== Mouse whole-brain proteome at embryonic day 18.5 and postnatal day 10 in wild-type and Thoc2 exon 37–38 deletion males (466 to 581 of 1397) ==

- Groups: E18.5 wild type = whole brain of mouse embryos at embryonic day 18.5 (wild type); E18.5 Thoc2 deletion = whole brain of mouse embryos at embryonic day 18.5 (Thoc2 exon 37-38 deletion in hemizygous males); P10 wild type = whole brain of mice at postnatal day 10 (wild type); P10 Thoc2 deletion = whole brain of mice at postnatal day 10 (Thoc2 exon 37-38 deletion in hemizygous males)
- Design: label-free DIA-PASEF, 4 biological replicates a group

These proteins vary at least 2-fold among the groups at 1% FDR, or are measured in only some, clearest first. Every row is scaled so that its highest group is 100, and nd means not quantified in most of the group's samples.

- Slc25a3	E18.5 wild type = 28, E18.5 Thoc2 deletion = 33, P10 wild type = 97, P10 Thoc2 deletion = 100
- Sgpl1	E18.5 wild type = 100, E18.5 Thoc2 deletion = 83, P10 wild type = 21, P10 Thoc2 deletion = 24
- Cyfip2	E18.5 wild type = 30, E18.5 Thoc2 deletion = 39, P10 wild type = 80, P10 Thoc2 deletion = 100
- Elac2	E18.5 wild type = 100, E18.5 Thoc2 deletion = 25, P10 wild type = 13, P10 Thoc2 deletion = 13
- Rgs7	E18.5 wild type = 22, E18.5 Thoc2 deletion = 22, P10 wild type = 96, P10 Thoc2 deletion = 100
- Cct8	E18.5 wild type = 93, E18.5 Thoc2 deletion = 100, P10 wild type = 36, P10 Thoc2 deletion = 36
- Ubb/Ubc/Rps27a/…	E18.5 wild type = 67, E18.5 Thoc2 deletion = 100, P10 wild type = 34, P10 Thoc2 deletion = 31
- Mdh2	E18.5 wild type = 32, E18.5 Thoc2 deletion = 33, P10 wild type = 100, P10 Thoc2 deletion = 89
- Sh3bgrl3	E18.5 wild type = 22, E18.5 Thoc2 deletion = 29, P10 wild type = 94, P10 Thoc2 deletion = 100
- Rbm14	E18.5 wild type = 69, E18.5 Thoc2 deletion = 100, P10 wild type = 21, P10 Thoc2 deletion = 32
- Polr2b	E18.5 wild type = 87, E18.5 Thoc2 deletion = 100, P10 wild type = 26, P10 Thoc2 deletion = 21
- Rpl32	E18.5 wild type = 97, E18.5 Thoc2 deletion = 100, P10 wild type = 35, P10 Thoc2 deletion = 24
- Anxa6	E18.5 wild type = 30, E18.5 Thoc2 deletion = 40, P10 wild type = 100, P10 Thoc2 deletion = 99
- Mcm5	E18.5 wild type = 76, E18.5 Thoc2 deletion = 100, P10 wild type = nd, P10 Thoc2 deletion = 12
- Elavl3	E18.5 wild type = 100, E18.5 Thoc2 deletion = 92, P10 wild type = 33, P10 Thoc2 deletion = 29
- Fam171a2	E18.5 wild type = 100, E18.5 Thoc2 deletion = 65, P10 wild type = 24, P10 Thoc2 deletion = 28
- Ptma	E18.5 wild type = 100, E18.5 Thoc2 deletion = 88, P10 wild type = 12, P10 Thoc2 deletion = 16
- Islr2	E18.5 wild type = 81, E18.5 Thoc2 deletion = 100, P10 wild type = 27, P10 Thoc2 deletion = 21
- Acsf2	E18.5 wild type = 29, E18.5 Thoc2 deletion = 24, P10 wild type = 80, P10 Thoc2 deletion = 100
- Ndufc2	E18.5 wild type = 16, E18.5 Thoc2 deletion = 16, P10 wild type = 100, P10 Thoc2 deletion = 81
- Aldh7a1	E18.5 wild type = 29, E18.5 Thoc2 deletion = 33, P10 wild type = 95, P10 Thoc2 deletion = 100
- Ube4b	E18.5 wild type = 100, E18.5 Thoc2 deletion = 67, P10 wild type = 19, P10 Thoc2 deletion = 21
- Hibadh	E18.5 wild type = 31, E18.5 Thoc2 deletion = 24, P10 wild type = 100, P10 Thoc2 deletion = 96
- Cadps2	E18.5 wild type = 27, E18.5 Thoc2 deletion = 39, P10 wild type = 82, P10 Thoc2 deletion = 100
- Cbx1	E18.5 wild type = 55, E18.5 Thoc2 deletion = 100, P10 wild type = 14, P10 Thoc2 deletion = 24
- Tmem43	E18.5 wild type = 92, E18.5 Thoc2 deletion = 100, P10 wild type = 24, P10 Thoc2 deletion = 25
- Rplp0	E18.5 wild type = 100, E18.5 Thoc2 deletion = 96, P10 wild type = 38, P10 Thoc2 deletion = 33
- Fam98b	E18.5 wild type = 100, E18.5 Thoc2 deletion = 98, P10 wild type = 30, P10 Thoc2 deletion = 28
- Prodh	E18.5 wild type = 17, E18.5 Thoc2 deletion = nd, P10 wild type = 65, P10 Thoc2 deletion = 100
- Rpl18	E18.5 wild type = 87, E18.5 Thoc2 deletion = 100, P10 wild type = 37, P10 Thoc2 deletion = 32
- Prkca	E18.5 wild type = 25, E18.5 Thoc2 deletion = 22, P10 wild type = 100, P10 Thoc2 deletion = 90
- Pnn	E18.5 wild type = 77, E18.5 Thoc2 deletion = 100, P10 wild type = 21, P10 Thoc2 deletion = 26
- Synj2bp	E18.5 wild type = 13, E18.5 Thoc2 deletion = 21, P10 wild type = 94, P10 Thoc2 deletion = 100
- Snrpb/Snrpn	E18.5 wild type = 78, E18.5 Thoc2 deletion = 100, P10 wild type = 22, P10 Thoc2 deletion = 31
- Cd81	E18.5 wild type = 18, E18.5 Thoc2 deletion = 27, P10 wild type = 100, P10 Thoc2 deletion = 85
- Hadh	E18.5 wild type = 35, E18.5 Thoc2 deletion = 19, P10 wild type = 100, P10 Thoc2 deletion = 84
- Chmp5	E18.5 wild type = 100, E18.5 Thoc2 deletion = 52, P10 wild type = 18, P10 Thoc2 deletion = 13
- Dbi	E18.5 wild type = 21, E18.5 Thoc2 deletion = 17, P10 wild type = 79, P10 Thoc2 deletion = 100
- Gabrg2	E18.5 wild type = 18, E18.5 Thoc2 deletion = 20, P10 wild type = 81, P10 Thoc2 deletion = 100
- Wdr18	E18.5 wild type = 100, E18.5 Thoc2 deletion = 84, P10 wild type = 18, P10 Thoc2 deletion = 22
- Fip1l1	E18.5 wild type = 87, E18.5 Thoc2 deletion = 100, P10 wild type = 20, P10 Thoc2 deletion = 15
- Tmem65	E18.5 wild type = 46, E18.5 Thoc2 deletion = 18, P10 wild type = 98, P10 Thoc2 deletion = 100
- Dock7	E18.5 wild type = 93, E18.5 Thoc2 deletion = 100, P10 wild type = 20, P10 Thoc2 deletion = 23
- Syt7	E18.5 wild type = 27, E18.5 Thoc2 deletion = 28, P10 wild type = 76, P10 Thoc2 deletion = 100
- Dcps	E18.5 wild type = 100, E18.5 Thoc2 deletion = 98, P10 wild type = 31, P10 Thoc2 deletion = 25
- Atp5f1b	E18.5 wild type = 37, E18.5 Thoc2 deletion = 30, P10 wild type = 100, P10 Thoc2 deletion = 91
- Pea15	E18.5 wild type = 15, E18.5 Thoc2 deletion = 18, P10 wild type = 100, P10 Thoc2 deletion = 89
- Opa1	E18.5 wild type = 31, E18.5 Thoc2 deletion = 32, P10 wild type = 100, P10 Thoc2 deletion = 89
- Plpp3	E18.5 wild type = 45, E18.5 Thoc2 deletion = 18, P10 wild type = 100, P10 Thoc2 deletion = 86
- Brd3	E18.5 wild type = 100, E18.5 Thoc2 deletion = 81, P10 wild type = 16, P10 Thoc2 deletion = 33
- Slc17a6	E18.5 wild type = 26, E18.5 Thoc2 deletion = 30, P10 wild type = 100, P10 Thoc2 deletion = 93
- Ap2s1	E18.5 wild type = 24, E18.5 Thoc2 deletion = 29, P10 wild type = 82, P10 Thoc2 deletion = 100
- Pald1	E18.5 wild type = 100, E18.5 Thoc2 deletion = 32, P10 wild type = 10, P10 Thoc2 deletion = 17
- Dhx9	E18.5 wild type = 91, E18.5 Thoc2 deletion = 100, P10 wild type = 35, P10 Thoc2 deletion = 32
- Coil	E18.5 wild type = 100, E18.5 Thoc2 deletion = 66, P10 wild type = 18, P10 Thoc2 deletion = 23
- Hp1bp3	E18.5 wild type = 70, E18.5 Thoc2 deletion = 100, P10 wild type = 34, P10 Thoc2 deletion = 28
- Nxf1	E18.5 wild type = 76, E18.5 Thoc2 deletion = 100, P10 wild type = 16, P10 Thoc2 deletion = 28
- Idi1	E18.5 wild type = 91, E18.5 Thoc2 deletion = 100, P10 wild type = 35, P10 Thoc2 deletion = 30
- Slc32a1	E18.5 wild type = 36, E18.5 Thoc2 deletion = 21, P10 wild type = 100, P10 Thoc2 deletion = 85
- Parp1	E18.5 wild type = 69, E18.5 Thoc2 deletion = 100, P10 wild type = 25, P10 Thoc2 deletion = 26
- Ndufab1	E18.5 wild type = 40, E18.5 Thoc2 deletion = 28, P10 wild type = 100, P10 Thoc2 deletion = 87
- Cadm3	E18.5 wild type = 39, E18.5 Thoc2 deletion = 28, P10 wild type = 100, P10 Thoc2 deletion = 94
- Sacm1l	E18.5 wild type = 20, E18.5 Thoc2 deletion = 37, P10 wild type = 84, P10 Thoc2 deletion = 100
- Arf4	E18.5 wild type = 100, E18.5 Thoc2 deletion = 41, P10 wild type = 27, P10 Thoc2 deletion = 20
- Rps27l	E18.5 wild type = 100, E18.5 Thoc2 deletion = 85, P10 wild type = 41, P10 Thoc2 deletion = 29
- Kctd16	E18.5 wild type = 15, E18.5 Thoc2 deletion = 16, P10 wild type = 100, P10 Thoc2 deletion = 97
- Nap1l4	E18.5 wild type = 100, E18.5 Thoc2 deletion = 70, P10 wild type = 35, P10 Thoc2 deletion = 29
- Gsn	E18.5 wild type = 24, E18.5 Thoc2 deletion = 27, P10 wild type = 100, P10 Thoc2 deletion = 86
- Usp10	E18.5 wild type = 99, E18.5 Thoc2 deletion = 100, P10 wild type = 29, P10 Thoc2 deletion = 21
- Pc	E18.5 wild type = 35, E18.5 Thoc2 deletion = 38, P10 wild type = 100, P10 Thoc2 deletion = 97
- Oga	E18.5 wild type = 100, E18.5 Thoc2 deletion = 75, P10 wild type = 32, P10 Thoc2 deletion = 27
- Snrnp70	E18.5 wild type = 49, E18.5 Thoc2 deletion = 100, P10 wild type = 20, P10 Thoc2 deletion = 23
- Acat2	E18.5 wild type = 100, E18.5 Thoc2 deletion = 82, P10 wild type = 42, P10 Thoc2 deletion = 32
- Arpc1a	E18.5 wild type = 32, E18.5 Thoc2 deletion = 31, P10 wild type = 86, P10 Thoc2 deletion = 100
- Crtac1	E18.5 wild type = 22, E18.5 Thoc2 deletion = 24, P10 wild type = 98, P10 Thoc2 deletion = 100
- Dgkz	E18.5 wild type = 50, E18.5 Thoc2 deletion = 13, P10 wild type = 93, P10 Thoc2 deletion = 100
- Spag7	E18.5 wild type = 55, E18.5 Thoc2 deletion = 100, P10 wild type = 17, P10 Thoc2 deletion = 16
- Podxl2	E18.5 wild type = 92, E18.5 Thoc2 deletion = 100, P10 wild type = 14, P10 Thoc2 deletion = 23
- Dek	E18.5 wild type = 100, E18.5 Thoc2 deletion = 82, P10 wild type = 29, P10 Thoc2 deletion = 30
- Cntnap1	E18.5 wild type = 19, E18.5 Thoc2 deletion = nd, P10 wild type = 100, P10 Thoc2 deletion = 89
- Arfgap1	E18.5 wild type = 22, E18.5 Thoc2 deletion = 34, P10 wild type = 100, P10 Thoc2 deletion = 88
- Fsd1l	E18.5 wild type = 45, E18.5 Thoc2 deletion = 100, P10 wild type = 18, P10 Thoc2 deletion = 23
- Atrx	E18.5 wild type = 89, E18.5 Thoc2 deletion = 100, P10 wild type = 21, P10 Thoc2 deletion = 21
- Gnaz	E18.5 wild type = 37, E18.5 Thoc2 deletion = 38, P10 wild type = 93, P10 Thoc2 deletion = 100
- Pex5l	E18.5 wild type = 15, E18.5 Thoc2 deletion = 15, P10 wild type = 100, P10 Thoc2 deletion = 86
- Ndufb8	E18.5 wild type = 25, E18.5 Thoc2 deletion = 24, P10 wild type = 100, P10 Thoc2 deletion = 88
- Ckb	E18.5 wild type = 30, E18.5 Thoc2 deletion = 34, P10 wild type = 100, P10 Thoc2 deletion = 93
- Abr	E18.5 wild type = 48, E18.5 Thoc2 deletion = 35, P10 wild type = 99, P10 Thoc2 deletion = 100
- Ppp2r5a	E18.5 wild type = 35, E18.5 Thoc2 deletion = 19, P10 wild type = 83, P10 Thoc2 deletion = 100
- Prdx6	E18.5 wild type = 29, E18.5 Thoc2 deletion = 28, P10 wild type = 100, P10 Thoc2 deletion = 90
- Sf3a1	E18.5 wild type = 80, E18.5 Thoc2 deletion = 100, P10 wild type = 30, P10 Thoc2 deletion = 37
- Ap2a2	E18.5 wild type = 39, E18.5 Thoc2 deletion = 36, P10 wild type = 100, P10 Thoc2 deletion = 97
- Arsb	E18.5 wild type = 34, E18.5 Thoc2 deletion = 23, P10 wild type = 88, P10 Thoc2 deletion = 100
- Sult4a1	E18.5 wild type = 26, E18.5 Thoc2 deletion = 21, P10 wild type = 86, P10 Thoc2 deletion = 100
- Slc8a1	E18.5 wild type = 32, E18.5 Thoc2 deletion = 34, P10 wild type = 85, P10 Thoc2 deletion = 100
- Col12a1	E18.5 wild type = 47, E18.5 Thoc2 deletion = 100, P10 wild type = 17, P10 Thoc2 deletion = 23
- Fbxo2	E18.5 wild type = 49, E18.5 Thoc2 deletion = 14, P10 wild type = 100, P10 Thoc2 deletion = 72
- Slc25a4	E18.5 wild type = 35, E18.5 Thoc2 deletion = 41, P10 wild type = 99, P10 Thoc2 deletion = 100
- Matr3	E18.5 wild type = 100, E18.5 Thoc2 deletion = 92, P10 wild type = 34, P10 Thoc2 deletion = 36
- Rap2a	E18.5 wild type = 27, E18.5 Thoc2 deletion = 27, P10 wild type = 93, P10 Thoc2 deletion = 100
- Cct4	E18.5 wild type = 100, E18.5 Thoc2 deletion = 91, P10 wild type = 33, P10 Thoc2 deletion = 33
- Srrm2	E18.5 wild type = 59, E18.5 Thoc2 deletion = 100, P10 wild type = 25, P10 Thoc2 deletion = 27
- Nup54	E18.5 wild type = 59, E18.5 Thoc2 deletion = 100, P10 wild type = 22, P10 Thoc2 deletion = 27
- Atp5f1a	E18.5 wild type = 33, E18.5 Thoc2 deletion = 43, P10 wild type = 92, P10 Thoc2 deletion = 100
- Ndufa5	E18.5 wild type = 19, E18.5 Thoc2 deletion = 22, P10 wild type = 61, P10 Thoc2 deletion = 100
- Snta1	E18.5 wild type = 24, E18.5 Thoc2 deletion = 22, P10 wild type = 92, P10 Thoc2 deletion = 100
- Them4	E18.5 wild type = 20, E18.5 Thoc2 deletion = 48, P10 wild type = 92, P10 Thoc2 deletion = 100
- Ephb2	E18.5 wild type = 100, E18.5 Thoc2 deletion = 66, P10 wild type = 33, P10 Thoc2 deletion = 26
- Vdac2	E18.5 wild type = 32, E18.5 Thoc2 deletion = 34, P10 wild type = 100, P10 Thoc2 deletion = 85
- Rap2b	E18.5 wild type = 26, E18.5 Thoc2 deletion = 18, P10 wild type = 92, P10 Thoc2 deletion = 100
- Ubxn1	E18.5 wild type = 100, E18.5 Thoc2 deletion = 86, P10 wild type = 23, P10 Thoc2 deletion = 28
- Nfasc	E18.5 wild type = 26, E18.5 Thoc2 deletion = 32, P10 wild type = 100, P10 Thoc2 deletion = 93
- Map6	E18.5 wild type = 40, E18.5 Thoc2 deletion = 23, P10 wild type = 100, P10 Thoc2 deletion = 75
- Serpina3k	E18.5 wild type = 11, E18.5 Thoc2 deletion = nd, P10 wild type = 45, P10 Thoc2 deletion = 100
- Uqcrc2	E18.5 wild type = 39, E18.5 Thoc2 deletion = 35, P10 wild type = 100, P10 Thoc2 deletion = 92
- Hpcal4	E18.5 wild type = 14, E18.5 Thoc2 deletion = 21, P10 wild type = 100, P10 Thoc2 deletion = 92